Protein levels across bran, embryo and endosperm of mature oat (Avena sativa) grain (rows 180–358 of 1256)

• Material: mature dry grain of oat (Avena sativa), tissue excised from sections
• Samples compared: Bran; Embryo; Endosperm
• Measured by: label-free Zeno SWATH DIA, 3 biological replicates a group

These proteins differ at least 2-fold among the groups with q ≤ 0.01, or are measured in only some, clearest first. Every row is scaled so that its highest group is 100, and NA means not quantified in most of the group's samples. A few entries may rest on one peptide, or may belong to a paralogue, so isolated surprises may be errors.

| gene | description | matched species | Bran | Embryo | Endosperm |
| --- | --- | --- | --- | --- | --- |
| Os02g0642300 | Probable ascorbate-specific transmembrane electron transporter 1 | Arabidopsis thaliana | 94 | 6 | 100 |
| At3g49020 | FBD-associated F-box protein At3g49020 | Arabidopsis thaliana | 44 | 100 | 13 |
| PFP-BETA1 | Pyrophosphate--fructose 6-phosphate 1-phosphotransferase subunit beta 1 | Arabidopsis thaliana | 26 | 14 | 100 |
| OLE16 | Oleosin 16 kDa | Bromus secalinus | 92 | 100 | 6 |
| Os02g0139700 | Cycloartenol synthase | Oryza sativa | 42 | 14 | 100 |
| ACL1.2 | Acyl carrier protein 2, chloroplastic | Hordeum vulgare | 35 | 12 | 100 |
| Os05g0499100 | 19 kDa globulin | Oryza sativa | 91 | 7 | 100 |
| LTP10 | Non-specific lipid-transfer protein 10 | Arabidopsis thaliana | 100 | 75 | 9 |
| PGI1 | Glucose-6-phosphate isomerase 1, chloroplastic | Arabidopsis thaliana | 63 | 16 | 100 |
| CADH | Probable cinnamyl alcohol dehydrogenase | Lolium perenne | 59 | 9 | 100 |
| Os02g0718900 | ADP,ATP carrier protein, mitochondrial | Oryza sativa | 55 | 100 | 11 |
| mel1 | Alpha-galactosidase mel1 | Schizosaccharomyces pombe | 100 | 100 | 11 |
| R40G2 | Ricin B-like lectin R40G2 | Oryza sativa | 21 | 16 | 100 |
| ALDH5F1 | Succinate-semialdehyde dehydrogenase, mitochondrial | Oryza sativa | 51 | 100 | 9 |
| AGO4A | Protein argonaute 4A | Oryza sativa | 24 | 100 | 15 |
| gluA | Lysosomal beta glucosidase | Dictyostelium discoideum | 50 | 11 | 100 |
| STP-1 | Alpha-1,4 glucan phosphorylase L-2 isozyme, chloroplastic/amyloplastic | Solanum tuberosum | 100 | 7 | 81 |
| WSSI-2 | Starch synthase 1, chloroplastic/amyloplastic | Triticum aestivum | 60 | 16 | 100 |
| PIP2-3 | Probable aquaporin PIP2-3 | Oryza sativa | 5 | 100 | NA |
| LRX6 | Leucine-rich repeat extensin-like protein 6 | Arabidopsis thaliana | 66 | 10 | 100 |
| AAIP | Abscisic acid-inducible protein kinase | Triticum aestivum | 91 | 100 | 5 |
| H2BC21 | Histone H2B type 2-E | Pongo abelii | NA | 100 | 4 |
| THFS | Formate--tetrahydrofolate ligase | Arabidopsis thaliana | 97 | 16 | 100 |
| TPS7 | Probable alpha,alpha-trehalose-phosphate synthase [UDP-forming] 7 | Arabidopsis thaliana | 60 | 15 | 100 |
| desi1 | Desumoylating isopeptidase 1 | Xenopus laevis | 100 | 8 | NA |
| Os06g0665900 | Thioredoxin O, mitochondrial | Oryza sativa | 78 | 100 | 12 |
| HSP23.6 | 23.6 kDa heat shock protein, mitochondrial | Oryza sativa | 73 | 100 | 7 |
| AVESA.00001b.r3.3Ag0001524 | uncharacterized |  | 53 | 100 | 9 |
| MEG5 | Protein MATERNALLY EXPRESSED GENE 5 | Zea mays | 34 | 100 | 14 |
| CGT | UDP-glycosyltransferase CGT | Oryza sativa | 69 | 12 | 100 |
| GST1 | Glutathione S-transferase 1 | Zea mays | 40 | 100 | 8 |
| PI21 | Protein PYRICULARIA ORYZAE RESISTANCE 21 | Oryza sativa | 100 | 11 | 92 |
| HSP18.6 | 18.6 kDa class III heat shock protein | Oryza sativa | 22 | 100 | 13 |
| PAL | Phenylalanine ammonia-lyase | Oryza sativa | 48 | 14 | 100 |
| FIGL1 | ATPase family AAA domain-containing protein FIGL1 | Arabidopsis thaliana | 19 | 100 | 12 |
| GRP1 | Glycine-rich RNA-binding protein | Daucus carota | 31 | 100 | 15 |
| Os02g0778400 | UMP-CMP kinase 4 | Oryza sativa | 41 | 15 | 100 |
| ACC2 | Acetyl-CoA carboxylase 2 | Oryza sativa | 86 | 17 | 100 |
| MMT1 | Methionine S-methyltransferase | Hordeum vulgare | 22 | 100 | 15 |
| PU1 | Pullulanase 1, chloroplastic | Arabidopsis thaliana | 100 | 15 | 73 |
| CYP71BE54 | Desmethyl-deoxy-podophyllotoxin synthase | Sinopodophyllum hexandrum | 22 | 10 | 100 |
| Os03g0255100 | Beta-galactosidase 6 | Oryza sativa | 87 | 100 | 9 |
| AVESA.00001b.r3.4Ag0001810 | uncharacterized |  | 65 | 12 | 100 |
| At1g32220 | Uncharacterized protein At1g32220, chloroplastic | Arabidopsis thaliana | 69 | 100 | 14 |
| MBD11 | Methyl-CpG-binding domain-containing protein 11 | Arabidopsis thaliana | 51 | 100 | 10 |
| Os01g0513800 | Ribosome production factor 2 homolog | Oryza sativa | 23 | 100 | 7 |
| MGL | Methionine gamma-lyase | Arabidopsis thaliana | 100 | 12 | NA |
| PFP-ALPHA | Pyrophosphate--fructose 6-phosphate 1-phosphotransferase subunit alpha | Ricinus communis | 29 | 16 | 100 |
| AVE3 | Avenin-3 | Avena sativa | 100 | 8 | 99 |
| CEQORH | Chloroplast envelope quinone oxidoreductase homolog | Arabidopsis thaliana | 76 | 16 | 100 |
| AGL2 | Alpha-glucosidase 2 | Bacillus thermoamyloliquefaciens | 65 | 19 | 100 |
| ERS1 | Probable ethylene response sensor 1 | Oryza sativa | 73 | 8 | 100 |
| ARD2 | Acireductone dioxygenase 2 | Oryza sativa | 34 | 16 | 100 |
| LTP2-B | Non-specific lipid-transfer protein 2B | Oryza sativa | 11 | 100 | NA |
| HDT2 | Histone deacetylase HDT2 | Zea mays | 30 | 100 | 10 |
| Os09g0277800 | Enoyl-[acyl-carrier-protein] reductase [NADH] 2, chloroplastic | Oryza sativa | 53 | 19 | 100 |
| SCPL50 | Serine carboxypeptidase-like 50 | Arabidopsis thaliana | 100 | 72 | 10 |
| ERD7 | Protein EARLY-RESPONSIVE TO DEHYDRATION 7, chloroplastic | Arabidopsis thaliana | 36 | 100 | 11 |
| TUBA2 | Tubulin alpha-2 chain | Eleusine indica | 48 | 14 | 100 |
| Galm | Galactose mutarotase | Rattus norvegicus | 94 | 18 | 100 |
| ADF3 | Actin-depolymerizing factor 3 | Zea mays | 30 | 19 | 100 |
| CIB22 | NADH dehydrogenase [ubiquinone] 1 beta subcomplex subunit 9 | Arabidopsis thaliana | 28 | 100 | 9 |
| XYLA | Xylose isomerase | Hordeum vulgare | 83 | 100 | 19 |
| PME51 | Probable pectinesterase/pectinesterase inhibitor 51 | Arabidopsis thaliana | 76 | 100 | 14 |
| NDB2 | External alternative NAD(P)H-ubiquinone oxidoreductase B2, mitochondrial | Arabidopsis thaliana | 51 | 100 | 11 |
| ISA1 | Isoamylase 1, chloroplastic | Oryza sativa | 68 | 13 | 100 |
| BACOVA_02659 | Beta-glucosidase BoGH3B | Bacteroides ovatus | 75 | 17 | 100 |
| NHL10 | NDR1/HIN1-like protein 10 | Arabidopsis thaliana | 59 | 8 | 100 |
| GSTF1 | Probable glutathione S-transferase GSTF1 | Oryza sativa | 42 | 100 | 10 |
| TSN1 | Ribonuclease TUDOR 1 | Arabidopsis thaliana | 70 | 20 | 100 |
| 2ODD11 | 2-oxoglutarate-dependent dioxygenase 11 | Oryza sativa | 100 | 37 | 8 |
| Cht5 | Chitinase 5 | Oryza sativa | 100 | 4 | 12 |
| AVESA.00001b.r3.3Dg0001491 | uncharacterized |  | 52 | 100 | 14 |
| DDB_G0292028 | von Willebrand factor A domain-containing protein DDB_G0292028 | Dictyostelium discoideum | 73 | 11 | 100 |
| OsI_010151 | UPF0496 protein 1 | Oryza sativa | 78 | 17 | 100 |
| AG118 | Acetylornithine aminotransferase, mitochondrial | Alnus glutinosa | 100 | 20 | 97 |
| UGT94E5 | Beta-D-glucosyl crocetin beta-1,6-glucosyltransferase | Gardenia jasminoides | 70 | 100 | 13 |
| At3g52300 | ATP synthase subunit d, mitochondrial | Arabidopsis thaliana | 54 | 100 | 19 |
| Os01g0803200 | Cysteine proteinase inhibitor 1 | Oryza sativa | 71 | 100 | 11 |
| pptH | [Acyl-carrier-protein] phosphodiesterase PptH | Mycobacterium tuberculosis | 100 | 10 | 46 |
| ISA2 | Isoamylase 2, chloroplastic | Oryza sativa | 64 | 16 | 100 |
| IAAS | Endogenous alpha-amylase/subtilisin inhibitor | Triticum aestivum | 100 | 17 | NA |
| AVESA.00001b.r3.1Cg0001316 | uncharacterized |  | 19 | 100 | NA |
| HEXO1 | Beta-hexosaminidase 1 | Arabidopsis thaliana | 100 | 8 | NA |
| POLX | Retrovirus-related Pol polyprotein from transposon TNT 1-94 | Nicotiana tabacum | 71 | 20 | 100 |
| G6PD2 | Glucose-6-phosphate 1-dehydrogenase 2, chloroplastic | Arabidopsis thaliana | 63 | 18 | 100 |
| ACT2 | Actin-2 | Oryza sativa | 65 | 14 | 100 |
| AVESA.00001b.r3.4Dg0001496 | uncharacterized |  | 100 | 34 | 9 |
| Os07g0147900 | Ferredoxin--NADP reductase, embryo isozyme, chloroplastic | Oryza sativa | 66 | 18 | 100 |
| NDC1 | Alternative NAD(P)H-ubiquinone oxidoreductase C1, chloroplastic/mitochondrial | Arabidopsis thaliana | 81 | 15 | 100 |
| APS1 | Acid phosphatase 1 | Solanum lycopersicum | 68 | 17 | 100 |
| OPR1 | 12-oxophytodienoate reductase 1 | Oryza sativa | 42 | 15 | 100 |
| AVESA.00001b.r3.4Ag0001140 | uncharacterized |  | 100 | 28 | 10 |
| At1g64760 | Glucan endo-1,3-beta-glucosidase 8 | Arabidopsis thaliana | 95 | 18 | 100 |
| YSC84 | Protein YSC84 | Saccharomyces cerevisiae | 80 | 100 | 8 |
| ACBP1 | Acyl-CoA-binding domain-containing protein 1 | Oryza sativa | 34 | 19 | 100 |
| AVESA.00001b.r3.5Dg0000651 | uncharacterized |  | 60 | 100 | 6 |
| PHSL1 | Alpha-1,4 glucan phosphorylase L-1 isozyme, chloroplastic/amyloplastic | Solanum tuberosum | 91 | 7 | 100 |
| FRO1 | NADH dehydrogenase [ubiquinone] iron-sulfur protein 4, mitochondrial | Arabidopsis thaliana | 42 | 100 | 15 |
| At5g07800 | Flavin-containing monooxygenase FMO GS-OX-like 9 | Arabidopsis thaliana | 51 | 10 | 100 |
| ETFA | Electron transfer flavoprotein subunit alpha, mitochondrial | Oryza sativa | 75 | 100 | 14 |
| AGP-L | Glucose-1-phosphate adenylyltransferase large subunit, chloroplastic/amyloplastic | Triticum aestivum | 33 | 22 | 100 |
| TKPR1 | Tetraketide alpha-pyrone reductase 1 | Arabidopsis thaliana | 70 | 15 | 100 |
| MI25 | ATP synthase protein MI25 | Oryza sativa | 45 | 100 | 17 |
| GSDA | Guanosine deaminase | Arabidopsis thaliana | 43 | 18 | 100 |
| PDRP1 | Probable pyruvate, phosphate dikinase regulatory protein, chloroplastic | Oryza sativa | 68 | 13 | 100 |
| Os08g0327400 | Enoyl-[acyl-carrier-protein] reductase [NADH] 1, chloroplastic | Oryza sativa | 49 | 19 | 100 |
| HSP7M | Heat shock 70 kDa protein, mitochondrial | Phaseolus vulgaris | 43 | 100 | 20 |
| PIP1-5 | Aquaporin PIP1-5 | Zea mays | 19 | 100 | 7 |
| At3g57050 | Cystathionine beta-lyase, chloroplastic | Arabidopsis thaliana | 66 | 21 | 100 |
| tal | Transaldolase | Histophilus somni | 100 | 20 | 95 |
| At3g16010 | Pentatricopeptide repeat-containing protein At3g16010 | Arabidopsis thaliana | 100 | 19 | NA |
| CBP | Calcium-binding protein CBP | Oryza sativa | 67 | 21 | 100 |
| PNAA | Peptide-N4-(N-acetyl-beta-glucosaminyl)asparagine amidase A | Prunus dulcis | 100 | 17 | 43 |
| PDC2 | Pyruvate decarboxylase 2 | Oryza sativa | 19 | 100 | 18 |
| HSP70-8 | Heat shock 70 kDa protein 8 | Arabidopsis thaliana | 43 | 100 | 17 |
| XK2 | Xylulose kinase 2 | Arabidopsis thaliana | 65 | 19 | 100 |
| CYC | Cytochrome c | Arabidopsis thaliana | 42 | 100 | 15 |
| At5g11770 | NADH dehydrogenase [ubiquinone] iron-sulfur protein 7, mitochondrial | Arabidopsis thaliana | 42 | 100 | 13 |
| BBBI | Bowman-Birk type trypsin inhibitor | Hordeum vulgare | 100 | 41 | 11 |
| endoub | Uridylate-specific endoribonuclease B | Danio rerio | 59 | 18 | 100 |
| Mge1 | GrpE protein homolog 1, mitochondrial | Arabidopsis thaliana | 46 | 100 | 19 |
| DUT | Deoxyuridine 5'-triphosphate nucleotidohydrolase | Oryza sativa | 14 | 100 | 31 |
| RAB5A | Ras-related protein Rab5A | Oryza sativa | 68 | 21 | 100 |
| Os03g0668900 | Acidic leucine-rich nuclear phosphoprotein 32-related protein 2 | Oryza sativa | 24 | 100 | 14 |
| GRC2 | Glutathione reductase, cytosolic | Oryza sativa | 59 | 100 | 18 |
| OLP1 | Osmotin-like protein | Solanum lycopersicum | 100 | 15 | 70 |
| ADH1 | Alcohol dehydrogenase 1 | Cenchrus americanus | 96 | 100 | 14 |
| RAP | Aspartic proteinase | Oryza sativa | 61 | 14 | 100 |
| FDH | Formate dehydrogenase, mitochondrial | Hordeum vulgare | 100 | 22 | 88 |
| MPT3 | Mitochondrial phosphate carrier protein 3, mitochondrial | Arabidopsis thaliana | 48 | 100 | 24 |
| GPP1 | (DL)-glycerol-3-phosphatase 1, mitochondrial | Arabidopsis thaliana | 18 | 17 | 100 |
| SBP1 | Selenium-binding protein 1 | Arabidopsis thaliana | 64 | 22 | 100 |
| KIN7D | Kinesin-like protein KIN-7D, mitochondrial | Arabidopsis thaliana | 100 | 15 | 87 |
| CTR1 | Serine/threonine-protein kinase CTR1 | Arabidopsis thaliana | 47 | 17 | 100 |
| Os08g0109300 | Probable adenylate kinase 2, chloroplastic | Oryza sativa | 52 | 14 | 100 |
| DGK3/DGK7 | Diacylglycerol kinase 3 | Arabidopsis thaliana | 25 | 11 | 100 |
| OAT | Ornithine aminotransferase, mitochondrial | Oryza sativa | 86 | 100 | 17 |
| DEF1 | Defensin-like protein 1 | Sorghum bicolor | 78 | 100 | 8 |
| NTF2 | Nuclear transport factor 2 | Oryza sativa | 56 | 24 | 100 |
| CRT1 | Calreticulin-1 | Arabidopsis thaliana | 51 | 17 | 100 |
| SYQ | Glutamine--tRNA ligase | Lupinus luteus | 62 | 24 | 100 |
| OsI_019561 | Probable histone H2A.4 | Oryza sativa | 82 | 100 | 11 |
| At2g39795 | Uncharacterized protein At2g39795, mitochondrial | Arabidopsis thaliana | 30 | 100 | 17 |
| HMGIY2 | HMG-Y-related protein A | Zea mays | 53 | 100 | 18 |
| Os04g0620700 | Nucleolin 2 | Oryza sativa | 32 | 100 | 18 |
| PCKA | Phosphoenolpyruvate carboxykinase (ATP) | Zea mays | 96 | 100 | 13 |
| CYP19-4 | Peptidyl-prolyl cis-trans isomerase CYP19-4 | Arabidopsis thaliana | 60 | 100 | 17 |
| RABA2A | Ras-related protein RABA2a | Arabidopsis thaliana | 48 | 17 | 100 |
| AVESA.00001b.r3.2Ag0002618 | uncharacterized |  | 52 | 18 | 100 |
| GLU | Ferredoxin-dependent glutamate synthase, chloroplastic | Oryza sativa | 100 | 55 | 21 |
| AVESA.00001b.r3.4Cg0000380 | uncharacterized |  | 59 | 100 | 10 |
| AVP | Pyrophosphate-energized vacuolar membrane proton pump | Hordeum vulgare | 100 | 85 | 25 |
| VTE4 | Probable tocopherol O-methyltransferase, chloroplastic | Oryza sativa | 64 | 20 | 100 |
| F16P2 | Fructose-1,6-bisphosphatase, cytosolic | Oryza coarctata | 100 | 22 | 35 |
| ydiU | Protein nucleotidyltransferase YdiU | Aromatoleum aromaticum | 59 | 100 | 18 |
| AVESA.00001b.r3.5Cg0003273 | uncharacterized |  | 69 | 100 | 10 |
| PGLR | Polygalacturonase | Actinidia deliciosa | 100 | 15 | 90 |
| Os02g0576700 | NAP1-related protein 2 | Oryza sativa | 25 | 100 | 15 |
| ISA3 | Isoamylase 3, chloroplastic | Oryza sativa | 13 | 100 | NA |
| IM30 |  |  | 74 | 21 | 100 |
| QCR7 | Cytochrome b-c1 complex subunit 7 | Solanum tuberosum | 50 | 100 | 20 |
| FER1 | Ferritin-1, chloroplastic | Zea mays | 50 | 100 | 22 |
| CML16 | Probable calcium-binding protein CML16 | Oryza sativa | 43 | 100 | 20 |
| RSZP21 | Serine/arginine-rich splicing factor RSZ21 | Oryza sativa | 29 | 100 | 23 |
| HSP24.1 | 24.1 kDa heat shock protein, mitochondrial | Oryza sativa | 28 | 100 | 19 |
| THA1 | Low-specificity L-threonine aldolase 1 | Arabidopsis thaliana | 100 | 17 | 41 |
| ddl | D-alanine--D-alanine ligase | Borreliella afzelii | 100 | 15 | 65 |
| DDB_G0282179 | Putative phosphatidylglycerol/phosphatidylinositol transfer protein DDB_G0282179 | Dictyostelium discoideum | 99 | 100 | 23 |
| TPP2 | Tripeptidyl-peptidase 2 | Oryza sativa | 64 | 25 | 100 |
| UBC27 | Ubiquitin-conjugating enzyme E2 27 | Arabidopsis thaliana | 52 | 22 | 100 |
| VDAC2 | Mitochondrial outer membrane protein porin 2 | Oryza sativa | 41 | 100 | 20 |
| FTSH8 | ATP-dependent zinc metalloprotease FTSH 8, mitochondrial | Oryza sativa | 47 | 100 | 17 |
| FBA1 | Fructose-bisphosphate aldolase 1, cytoplasmic | Oryza sativa | 34 | 27 | 100 |
| PR1 | Pathogenesis-related protein 1 | Asparagus officinalis | 100 | 14 | 29 |
| Rtn4ip1 | NAD(P)H oxidoreductase RTN4IP1, mitochondrial | Mus musculus | 53 | 100 | 15 |
| At2g33490 | Uncharacterized protein At2g33490 | Arabidopsis thaliana | 58 | 100 | 15 |
| PED1 | 3-ketoacyl-CoA thiolase 2, peroxisomal | Arabidopsis thaliana | 87 | 100 | 24 |
| PRPX | Pathogen-related protein | Hordeum vulgare | 70 | 14 | 100 |